**Mitochondrial proteome of wild-type and Tim8b-knockout human HEK293 cells after YME1L knockdown**

Mitochondria were isolated from wild-type and Tim8b (TIMM8B) knockout HEK293 cells treated with control siRNA or siRNA against YME1L. YME1L is the i-AAA protease of the inner mitochondrial membrane, which faces the intermembrane space and degrades inner-membrane and intermembrane-space proteins. Tim8b is a small TIM chaperone of the intermembrane space that this study ties to cytochrome c oxidase (Complex IV) assembly.

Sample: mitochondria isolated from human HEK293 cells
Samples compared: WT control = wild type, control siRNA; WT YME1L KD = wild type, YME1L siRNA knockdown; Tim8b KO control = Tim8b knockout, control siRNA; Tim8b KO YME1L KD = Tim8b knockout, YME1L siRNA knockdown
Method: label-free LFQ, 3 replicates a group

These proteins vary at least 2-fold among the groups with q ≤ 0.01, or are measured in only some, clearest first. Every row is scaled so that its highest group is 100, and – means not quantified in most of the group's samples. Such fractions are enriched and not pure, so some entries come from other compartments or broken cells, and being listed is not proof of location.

Gene	Protein name	WT control	WT YME1L KD	Tim8b KO control	Tim8b KO YME1L KD
ALDH1L2	Mitochondrial 10-formyltetrahydrofolate dehydrogenase	14	23	63	100
PRELID1	PRELI domain-containing protein 1, mitochondrial	13	100	18	96
TMEM242	Transmembrane protein 242	19	100	16	90
STARD7	StAR-related lipid transfer protein 7, mitochondrial	24	96	30	100
YME1L1	ATP-dependent zinc metalloprotease YME1L1	93	39	100	25
PRELID3B	PRELI domain containing protein 3B	25	98	25	100
ROMO1	Reactive oxygen species modulator 1	29	78	33	100
MPV17L2	Mpv17-like protein 2	22	100	41	77
ALDH1L1	Cytosolic 10-formyltetrahydrofolate dehydrogenase	–	22	51	100
PCK2	Phosphoenolpyruvate carboxykinase [GTP], mitochondrial	35	50	83	100
HK1	Hexokinase-1	100	93	46	33
ASS1	Argininosuccinate synthase	36	53	57	100
GUSB	Beta-glucuronidase	85	37	100	75
ANXA2/ANXA2P2	Annexin A2	81	100	46	64
APOOL	MICOS complex subunit MIC27	40	82	59	100
SLC25A28	Mitoferrin-2	37	98	50	100
UQCC6	Ubiquinol-cytochrome c reductase complex assembly factor 6	46	95	40	100
OCIAD2	OCIA domain-containing protein 2	46	87	51	100
SLC25A32	Solute carrier family 25 member 32	43	100	44	94
MSMO1	Methylsterol monooxygenase 1	100	44	–	33
HIGD1A	HIG1 domain family member 1A, mitochondrial	35	80	47	100
ADGRE5	Adhesion G protein-coupled receptor E5	100	50	53	38
SLC7A5	Large neutral amino acids transporter small subunit 1	39	39	59	100
GDAP1	Ganglioside-induced differentiation-associated protein 1	46	76	52	100
ARFIP2	Arfaptin-2	76	93	38	100
S100A10	Protein S100-A10	80	100	41	57
TIMM17A	Mitochondrial import inner membrane translocase subunit Tim17-A	48	100	54	87
GPT2	Alanine aminotransferase 2	45	73	81	100
JAM3	Junctional adhesion molecule C	100	67	44	64
CUTA	Protein CutA	60	100	42	73
TPD52L2	Tumor protein D54	49	95	61	100
RNH1	Ribonuclease inhibitor	58	44	100	43
CD44	CD44 antigen	85	100	47	54
NEU1	Sialidase-1	77	48	100	46
TPP1	Tripeptidyl-peptidase 1	57	49	100	78

YME1L levels fall with the knockdown, and known YME1L substrates such as PRELID1, PRELID3B, STARD7 and ROMO1 rise in both genotypes. ALDH1L2 and PCK2, enzymes commonly induced by the mitochondrial stress response, and the cytosolic ALDH1L1 are higher in Tim8b-knockout mitochondria and highest when the knockout is combined with YME1L knockdown.